Proteome of wild-type and bpa-deleted Mycobacterium smegmatis at 37 °C and after heat shock [1-121 of 486]

Mycobacteria carry a eukaryote-like proteasome that can be opened by several ring-shaped activators. One of them, the bacterial proteasome activator Bpa, lacks an ATPase motor and delivers substrates such as the heat-shock repressor HspR into the proteasome without using ATP. HspR represses the operon encoding the DnaK/GrpE/DnaJ chaperone system. The study found that substrate disorder is required but not sufficient for this route: Bpa binds the folded N-terminal helix-turn-helix domain of HspR, while HspR's unstructured C-terminal tail acts as a sequence-specific threading handle. Here, wild-type M. smegmatis mc2155 and a bpa deletion strain were grown in 7H9 medium, either at 37 °C or shifted to 45 °C for three hours, and their whole-cell proteomes were compared.

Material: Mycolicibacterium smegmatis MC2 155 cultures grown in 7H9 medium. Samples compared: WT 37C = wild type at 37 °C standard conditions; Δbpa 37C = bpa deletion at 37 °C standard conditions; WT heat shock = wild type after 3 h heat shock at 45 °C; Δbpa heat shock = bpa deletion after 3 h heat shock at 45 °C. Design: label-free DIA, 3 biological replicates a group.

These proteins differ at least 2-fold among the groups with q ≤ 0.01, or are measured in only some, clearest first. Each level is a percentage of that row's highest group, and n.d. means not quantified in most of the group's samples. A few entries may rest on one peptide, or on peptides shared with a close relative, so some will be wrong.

- MSMEG_1458, Tena/thi-4 family protein [A0QSF2] | WT 37C = 79, Δbpa 37C = 100, WT heat shock = <1, Δbpa heat shock = <1
- MSMEG_1867, Transposase [A0QTJ5] | WT 37C = 100, Δbpa 37C = 89, WT heat shock = 69, Δbpa heat shock = <1
- MSMEG_0019, Amino acid adenylation [A0QNF1] | WT 37C = 100, Δbpa 37C = 85, WT heat shock = <1, Δbpa heat shock = n.d.
- MSMEG_6880, Hydrophobic amino acid ABC transporter, putative [A0R7E4] | WT 37C = 53, Δbpa 37C = 100, WT heat shock = <1, Δbpa heat shock = n.d.
- MSMEG_5611, Spore protein [A0R3V7] | WT 37C = <1, Δbpa 37C = <1, WT heat shock = 100, Δbpa heat shock = 88
- MSMEG_0424, Hsp20/alpha crystallin family protein [A0QPJ9] | WT 37C = 2, Δbpa 37C = <1, WT heat shock = 100, Δbpa heat shock = 73
- MSMEG_0559, Conserved domain protein [A0QPY2] | WT 37C = 100, Δbpa 37C = 90, WT heat shock = 3, Δbpa heat shock = 7
- MSMEG_5640, Amylo-alpha-1,6-glucosidase [A0R3Y6] | WT 37C = 3, Δbpa 37C = 3, WT heat shock = 83, Δbpa heat shock = 100
- MSMEG_3302, Short-chain dehydrogenase/reductase SDR [A0QXH4] | WT 37C = 100, Δbpa 37C = 76, WT heat shock = 5, Δbpa heat shock = 8
- MSMEG_4361, DUF1918 domain-containing protein [A0R0E7] | WT 37C = 8, Δbpa 37C = 6, WT heat shock = 100, Δbpa heat shock = 48
- MSMEG_5245, Universal stress protein family protein [A0R2V3] | WT 37C = 8, Δbpa 37C = 10, WT heat shock = 100, Δbpa heat shock = 96
- hpf, Ribosome hibernation promoting factor [A0QTK6] | WT 37C = 5, Δbpa 37C = 6, WT heat shock = 100, Δbpa heat shock = 57
- mimG, Chaperonin-like protein MimG [A0QTV4] | WT 37C = 19, Δbpa 37C = 13, WT heat shock = 100, Δbpa heat shock = 3
- MSMEG_0713, Transcriptional regulator, MerR family protein [A0QQD1] | WT 37C = 7, Δbpa 37C = 19, WT heat shock = 21, Δbpa heat shock = 100
- xth, Exodeoxyribonuclease III [A0QSZ5] | WT 37C = 100, Δbpa 37C = 87, WT heat shock = 9, Δbpa heat shock = 20
- MSMEG_6366, O-antigen export system, ATP-binding protein [A0R5Z1] | WT 37C = 100, Δbpa 37C = 9, WT heat shock = 74, Δbpa heat shock = 4
- MSMEG_5641, Glycosyl transferase, group 1 family protein [A0R3Y7] | WT 37C = 2, Δbpa 37C = 2, WT heat shock = 100, Δbpa heat shock = 63
- MSMEG_5279, Rhodanese domain-containing protein [A0R2Y7] | WT 37C = 100, Δbpa 37C = 64, WT heat shock = 6, Δbpa heat shock = 15
- MSMEG_3005, Hydroxyacyl-CoA dehydrogenase [A0QWN5] | WT 37C = 66, Δbpa 37C = 2, WT heat shock = 100, Δbpa heat shock = 2
- glfT1, Galactofuranosyltransferase GlfT1 [A0R5Z2] | WT 37C = 93, Δbpa 37C = 12, WT heat shock = 100, Δbpa heat shock = 12
- MSMEG_5523, Peptidase [A0R3M2] | WT 37C = 100, Δbpa 37C = 84, WT heat shock = 7, Δbpa heat shock = 7
- pks5, Mycocerosic acid synthase-like polyketide synthase [A0R1E8] | WT 37C = 100, Δbpa 37C = 67, WT heat shock = 4, Δbpa heat shock = 2
- MSMEG_6919, Proline-rich 28 kDa antigen [A0R7H6] | WT 37C = 15, Δbpa 37C = 10, WT heat shock = 100, Δbpa heat shock = 92
- MSMEG_6064, Lipoprotein [A0R548] | WT 37C = 86, Δbpa 37C = 100, WT heat shock = 4, Δbpa heat shock = 5
- MSMEG_4145, Cupin 2 protein [A0QZT7] | WT 37C = 100, Δbpa 37C = 64, WT heat shock = 3, Δbpa heat shock = 10
- MSMEG_6632, Beta subunit of malonate decarboxylase [A0R6Q3] | WT 37C = 100, Δbpa 37C = 95, WT heat shock = 9, Δbpa heat shock = 27
- MSMEG_1221, Rifampin ADP-ribosyl transferase [A0QRS5] | WT 37C = 82, Δbpa 37C = 100, WT heat shock = 11, Δbpa heat shock = 19
- MSMEG_3636, Ferric iron-binding periplasmic protein of ABC transporter [A0QYF1] | WT 37C = 93, Δbpa 37C = 100, WT heat shock = 6, Δbpa heat shock = 27
- MSMEG_3336, Hydrolase [A0QXK5] | WT 37C = 100, Δbpa 37C = 85, WT heat shock = 10, Δbpa heat shock = 10
- MSMEG_3357, Metal-dependent phosphohydrolase, HD subdomain [A0QXM6] | WT 37C = 91, Δbpa 37C = 100, WT heat shock = 8, Δbpa heat shock = 11
- pcaB, 3-carboxy-cis,cis-muconate cycloisomerase [A0QVK2] | WT 37C = 85, Δbpa 37C = 21, WT heat shock = 100, Δbpa heat shock = 10
- MSMEG_3950, Universal stress protein MSMEG_3950/MSMEI_3859 [A0QZA1] | WT 37C = 13, Δbpa 37C = 15, WT heat shock = 100, Δbpa heat shock = 93
- MSMEG_1966, SnoaL-like domain-containing protein [A0QTU3] | WT 37C = 17, Δbpa 37C = 10, WT heat shock = 100, Δbpa heat shock = 66
- MSMEG_5244, Two component transcriptional regulatory protein devr [A0R2V2] | WT 37C = 19, Δbpa 37C = 22, WT heat shock = 94, Δbpa heat shock = 100
- katG1, Catalase-peroxidase 1 [A0R609] | WT 37C = 92, Δbpa 37C = 100, WT heat shock = 9, Δbpa heat shock = 34
- MSMEG_1049, Methyltransferase, UbiE/COQ5 family protein [A0QRA8] | WT 37C = 99, Δbpa 37C = 100, WT heat shock = 17, Δbpa heat shock = 35
- MSMEG_4739, Methyltransferase [A0R1G0] | WT 37C = 73, Δbpa 37C = 100, WT heat shock = 14, Δbpa heat shock = 38
- MSMEG_1888, Putative S-adenosyl-L-methionine-dependent methyltransferase MSMEG_1888/MSMEI_1848 [A0QTL6] | WT 37C = 100, Δbpa 37C = 85, WT heat shock = 15, Δbpa heat shock = 17
- clpB, Chaperone protein ClpB [A0QQF0] | WT 37C = 33, Δbpa 37C = 17, WT heat shock = 100, Δbpa heat shock = 74
- MSMEG_5275, Permease of the major facilitator superfamily protein [A0R2Y3] | WT 37C = 11, Δbpa 37C = 13, WT heat shock = 100, Δbpa heat shock = 63
- pcaG, Protocatechuate 3,4-dioxygenase, alpha subunit [A0QVK1] | WT 37C = 99, Δbpa 37C = 18, WT heat shock = 100, Δbpa heat shock = 12
- ssuD, Nitrilotriacetate monooxygenase component A [A0QZN0] | WT 37C = 100, Δbpa 37C = 83, WT heat shock = 15, Δbpa heat shock = 24
- MSMEG_5166, Na+/solute symporter [A0R2M4] | WT 37C = 100, Δbpa 37C = 15, WT heat shock = 71, Δbpa heat shock = 5
- MSMEG_6748, ATPase component of ABC transporters with duplicated ATPase domains [A0R718] | WT 37C = 100, Δbpa 37C = 95, WT heat shock = 16, Δbpa heat shock = 21
- MSMEG_5767, ER-bound oxygenase mpaB/mpaB'/Rubber oxygenase catalytic domain-containing protein [A0R4A8] | WT 37C = 88, Δbpa 37C = 100, WT heat shock = n.d., Δbpa heat shock = 11
- MSMEG_5302, Aerobic C4-dicarboxylate transport protein [A0R310] | WT 37C = 100, Δbpa 37C = 42, WT heat shock = 15, Δbpa heat shock = 11
- prfC, Peptide chain release factor 3 [A0QS18] | WT 37C = 100, Δbpa 37C = 88, WT heat shock = 11, Δbpa heat shock = 15
- MSMEG_3426, Short chain dehydrogenase [A0QXU2] | WT 37C = 100, Δbpa 37C = 91, WT heat shock = 13, Δbpa heat shock = 16
- MSMEG_0333, Carboxyl transferase domain protein [A0QPA8] | WT 37C = 100, Δbpa 37C = 96, WT heat shock = 14, Δbpa heat shock = 31
- cydB, Cytochrome D ubiquinol oxidase, subunit II [A0QXA7] | WT 37C = 17, Δbpa 37C = 18, WT heat shock = 100, Δbpa heat shock = 99
- MSMEG_5221, GCN5-related N-acetyltransferase [A0R2S9] | WT 37C = 100, Δbpa 37C = 88, WT heat shock = 16, Δbpa heat shock = 47
- MSMEG_1547, Glycerol dehydratase large subunit [A0QSP1] | WT 37C = 100, Δbpa 37C = 92, WT heat shock = 8, Δbpa heat shock = 21
- MSMEG_5752, Knr4/Smi1-like domain-containing protein [A0R498] | WT 37C = 100, Δbpa 37C = 97, WT heat shock = 12, Δbpa heat shock = 11
- MSMEG_1350, Cyclopropane-fatty-acyl-phospholipid synthase 1 [A0QS49] | WT 37C = 100, Δbpa 37C = 89, WT heat shock = 17, Δbpa heat shock = 26
- MSMEG_5136, Helix-turn-helix motif [A0R2J4] | WT 37C = 20, Δbpa 37C = 23, WT heat shock = 100, Δbpa heat shock = 90
- MSMEG_3921, Uncharacterized protein [A0QZ73] | WT 37C = 91, Δbpa 37C = 100, WT heat shock = 17, Δbpa heat shock = 40
- MSMEG_4392, Organophopsphate acid anhydrase [A0R0H9] | WT 37C = 100, Δbpa 37C = 93, WT heat shock = 13, Δbpa heat shock = 22
- MSMEG_5246, NAD(P)H nitroreductase acg [A0R2V4] | WT 37C = 18, Δbpa 37C = 20, WT heat shock = 89, Δbpa heat shock = 100
- MSMEG_4163, 3-oxoacyl-[acyl-carrier-protein] reductase [A0QZV5] | WT 37C = 75, Δbpa 37C = 100, WT heat shock = 15, Δbpa heat shock = 48
- MSMEG_3629, Ferric iron reductase FhuF-like transporter [A0QYE4] | WT 37C = 100, Δbpa 37C = 98, WT heat shock = 10, Δbpa heat shock = 56
- MSMEG_1707, Phosphatase YfbT [A0QT45] | WT 37C = 100, Δbpa 37C = 92, WT heat shock = 20, Δbpa heat shock = 36
- MSMEG_0139, Mce-family protein mce1f [A0QNR7] | WT 37C = 99, Δbpa 37C = 100, WT heat shock = 6, Δbpa heat shock = n.d.
- MSMEG_0321, Transcriptional regulator [A0QP97] | WT 37C = 100, Δbpa 37C = 89, WT heat shock = 14, Δbpa heat shock = 28
- MSMEG_3093, Putative sugar kinase protein [A0QWX0] | WT 37C = 97, Δbpa 37C = 100, WT heat shock = 15, Δbpa heat shock = 28
- MSMEG_4007, Oxidoreductase, 2OG-Fe(II) oxygenase family protein [A0QZF5] | WT 37C = 94, Δbpa 37C = 100, WT heat shock = 10, Δbpa heat shock = 38
- MSMEG_4610, IgiC, putative [A0R139] | WT 37C = 86, Δbpa 37C = 100, WT heat shock = 13, Δbpa heat shock = 29
- MSMEG_3592, Secreted protein [A0QYA7] | WT 37C = 93, Δbpa 37C = 100, WT heat shock = 11, Δbpa heat shock = 6
- MSMEG_5165, Integral membrane protein [A0R2M3] | WT 37C = 100, Δbpa 37C = 12, WT heat shock = 73, Δbpa heat shock = 11
- frc, Formyl-CoA:oxalate CoA-transferase [A0QNT6] | WT 37C = 100, Δbpa 37C = 90, WT heat shock = 34, Δbpa heat shock = 29
- MSMEG_1548, Propanediol utilization: dehydratase, medium subunit [A0QSP2] | WT 37C = 100, Δbpa 37C = 96, WT heat shock = 7, Δbpa heat shock = 36
- MSMEG_3952, Uncharacterized protein [A0QZA2] | WT 37C = 18, Δbpa 37C = 22, WT heat shock = 100, Δbpa heat shock = 86
- MSMEG_4560, Periplasmic binding protein [A0R0Z3] | WT 37C = 64, Δbpa 37C = 100, WT heat shock = 20, Δbpa heat shock = 10
- MSMEG_6369, O-antigen export system, permease protein [A0R5Z3] | WT 37C = 82, Δbpa 37C = 16, WT heat shock = 100, Δbpa heat shock = 19
- MSMEG_4515, Putative non-ribosomal peptide synthetase [A0R0U9] | WT 37C = 100, Δbpa 37C = 87, WT heat shock = 17, Δbpa heat shock = 32
- MSMEG_3538, Cyclopropane-fatty-acyl-phospholipid synthase 1 [A0QY53] | WT 37C = 100, Δbpa 37C = 88, WT heat shock = 17, Δbpa heat shock = 35
- MSMEG_4087, Major facilitator superfamily protein [A0QZN1] | WT 37C = 100, Δbpa 37C = 98, WT heat shock = 12, Δbpa heat shock = 21
- hybA, Hydrogenase-2, small subunit [A0QUM6] | WT 37C = 15, Δbpa 37C = 34, WT heat shock = 100, Δbpa heat shock = 87
- hmgA, Homogentisate 1,2-dioxygenase [A0QU48] | WT 37C = 100, Δbpa 37C = 74, WT heat shock = 23, Δbpa heat shock = 32
- MSMEG_1893, UbiE/COQ5 methyltransferase [A0QTM1] | WT 37C = 90, Δbpa 37C = 100, WT heat shock = 21, Δbpa heat shock = 53
- MSMEG_4524, Anthranilate synthase component I [A0R0V8] | WT 37C = 100, Δbpa 37C = 73, WT heat shock = 18, Δbpa heat shock = 30
- MSMEG_2095, Serine esterase, cutinase family protein [A0QU66] | WT 37C = 77, Δbpa 37C = 100, WT heat shock = 11, Δbpa heat shock = 11
- MSMEG_2261, DUF1641 domain-containing protein [A0QUM5] | WT 37C = 17, Δbpa 37C = 41, WT heat shock = 100, Δbpa heat shock = 80
- MSMEG_6752, Glucanase [A0R722] | WT 37C = 82, Δbpa 37C = 100, WT heat shock = 21, Δbpa heat shock = 20
- MSMEG_5773, Fatty acid desaturase [A0R4B3] | WT 37C = 25, Δbpa 37C = 24, WT heat shock = 100, Δbpa heat shock = 84
- cydD, ABC transporter, CydDC cysteine exporter (CydDC-E) family protein, permease/ATP-binding protein CydD [A0QXA6] | WT 37C = 16, Δbpa 37C = 19, WT heat shock = 100, Δbpa heat shock = 84
- MSMEG_6267, Thiocyanate hydrolase gamma subunit [A0R5P8] | WT 37C = 80, Δbpa 37C = 100, WT heat shock = 19, Δbpa heat shock = 34
- lipP, Carboxylesterase, putative [A0R1A3] | WT 37C = 100, Δbpa 37C = 97, WT heat shock = 27, Δbpa heat shock = 16
- MSMEG_2589, DUF2000 domain-containing protein [A0QVI8] | WT 37C = 100, Δbpa 37C = 94, WT heat shock = 20, Δbpa heat shock = 53
- MSMEG_0586, Stas domain, putative [A0QQ09] | WT 37C = 18, Δbpa 37C = 20, WT heat shock = 100, Δbpa heat shock = 67
- MSMEG_3932, 14 kDa antigen [A0QZ83] | WT 37C = 10, Δbpa 37C = 12, WT heat shock = 100, Δbpa heat shock = 34
- MSMEG_3198, Hydrolase, NUDIX family protein [A0QX74] | WT 37C = 23, Δbpa 37C = 26, WT heat shock = 82, Δbpa heat shock = 100
- MSMEG_5568, Clavaldehyde dehydrogenase [A0R3R5] | WT 37C = 24, Δbpa 37C = 22, WT heat shock = 56, Δbpa heat shock = 100
- MSMEG_5774, tRNA-dihydrouridine synthase [A0R4B5] | WT 37C = 22, Δbpa 37C = 19, WT heat shock = 100, Δbpa heat shock = 78
- MSMEG_5374, Glutamate--ammonia ligase [A0R379] | WT 37C = 84, Δbpa 37C = 100, WT heat shock = 16, Δbpa heat shock = 28
- pcaH, Protocatechuate 3,4-dioxygenase, beta subunit [A0QVK0] | WT 37C = 100, Δbpa 37C = 23, WT heat shock = 80, Δbpa heat shock = 17
- MSMEG_0416, Uncharacterized protein [A0QPJ1] | WT 37C = 17, Δbpa 37C = 21, WT heat shock = 100, Δbpa heat shock = 55
- MSMEG_1661, D-alanyl-D-alanine carboxypeptidase [A0QT00] | WT 37C = 26, Δbpa 37C = 28, WT heat shock = 99, Δbpa heat shock = 100
- esxG, ESAT-6-like protein EsxG [A0QQ43] | WT 37C = 92, Δbpa 37C = 100, WT heat shock = n.d., Δbpa heat shock = 10
- MSMEG_2686, Transmembrane protein [A0QVT3] | WT 37C = 21, Δbpa 37C = 54, WT heat shock = 87, Δbpa heat shock = 100
- MSMEG_0202, IS1096, tnpA protein [A0QNX9] | WT 37C = 16, Δbpa 37C = 41, WT heat shock = 82, Δbpa heat shock = 100
- MSMEG_0613, ER-bound oxygenase mpaB/mpaB'/Rubber oxygenase catalytic domain-containing protein [A0QQ36] | WT 37C = 56, Δbpa 37C = 100, WT heat shock = 24, Δbpa heat shock = 50
- MSMEG_2044, Integral membrane transport protein [A0QU17] | WT 37C = 100, Δbpa 37C = 86, WT heat shock = 17, Δbpa heat shock = 51
- MSMEG_3945, Universal stress protein family protein [A0QZ96] | WT 37C = 18, Δbpa 37C = 24, WT heat shock = 100, Δbpa heat shock = 63
- MSMEG_5004, DNA repair exonuclease [A0R267] | WT 37C = 40, Δbpa 37C = 30, WT heat shock = 100, Δbpa heat shock = 80
- MSMEG_4856, Cytochrome P450 [A0R1S4] | WT 37C = 100, Δbpa 37C = 96, WT heat shock = 22, Δbpa heat shock = 30
- MSMEG_4735, Glycosyltransferase family 2 protein [A0R1F6] | WT 37C = 100, Δbpa 37C = 90, WT heat shock = 20, Δbpa heat shock = 35
- dnaK, Chaperone protein DnaK [A0QQC8] | WT 37C = 52, Δbpa 37C = 34, WT heat shock = 100, Δbpa heat shock = 99
- MSMEG_3668, Acyl-CoA dehydrogenase [A0QYI3] | WT 37C = 92, Δbpa 37C = 100, WT heat shock = 17, Δbpa heat shock = 71
- MSMEG_6428, Peptidase [A0R653] | WT 37C = 8, Δbpa 37C = 8, WT heat shock = 100, Δbpa heat shock = 55
- MSMEG_6630, Uncharacterized protein MSMEG_6630 [A0R6Q0] | WT 37C = 40, Δbpa 37C = 35, WT heat shock = 100, Δbpa heat shock = 76
- hybC, Hydrogenase-2, large subunit [A0QUM7] | WT 37C = 22, Δbpa 37C = 35, WT heat shock = 100, Δbpa heat shock = 84
- MSMEG_2100, Peptidase family protein M20/M25/M40 [A0QU71] | WT 37C = 100, Δbpa 37C = 90, WT heat shock = 24, Δbpa heat shock = 23
- MSMEG_4128, Methyltransferase type 12 domain-containing protein [A0QZS2] | WT 37C = 100, Δbpa 37C = 88, WT heat shock = 28, Δbpa heat shock = 30
- MSMEG_4391, Acyl-CoA dehydrogenase-family protein [A0R0H7] | WT 37C = 100, Δbpa 37C = 57, WT heat shock = 14, Δbpa heat shock = 46
- MSMEG_4088, Transposase [A0QZN2] | WT 37C = 95, Δbpa 37C = 100, WT heat shock = 23, Δbpa heat shock = 11
- MSMEG_5733, Universal stress protein family protein [A0R478] | WT 37C = 26, Δbpa 37C = 32, WT heat shock = 100, Δbpa heat shock = 96
- MSMEG_3540, Uncharacterized protein [A0QY55] | WT 37C = 29, Δbpa 37C = 30, WT heat shock = 100, Δbpa heat shock = 65
- MSMEG_4085, Nitrilotriacetate monooxygenase component A [A0QZM9] | WT 37C = 100, Δbpa 37C = 80, WT heat shock = 20, Δbpa heat shock = 30
- MSMEG_3935, Sigma 54 modulation/S30EA ribosomal protein C-terminal domain-containing protein [A0QZ86] | WT 37C = 21, Δbpa 37C = 34, WT heat shock = 100, Δbpa heat shock = 98
- MSMEG_3955, Homotrimeric NAD(P)H:flavin mononucleotide oxidoreductase [A0QZA6] | WT 37C = 21, Δbpa 37C = 24, WT heat shock = 100, Δbpa heat shock = 56
- MSMEG_0537, DUF5313 domain-containing protein [A0QPW0] | WT 37C = 30, Δbpa 37C = 33, WT heat shock = 100, Δbpa heat shock = 90

Heat shock raises an Hsp20/alpha-crystallin family chaperone, a universal stress protein, the ribosome hibernation promoting factor and a spore protein in both strains, consistent with a stress and growth-arrest response. A few proteins, including the galactofuranosyltransferase GlfT1 and a hydroxyacyl-CoA dehydrogenase (MSMEG_3005), are much lower in the deletion strain at both temperatures. Because the mutant is a single constructed strain, such strain-wide differences could reflect its background rather than loss of Bpa.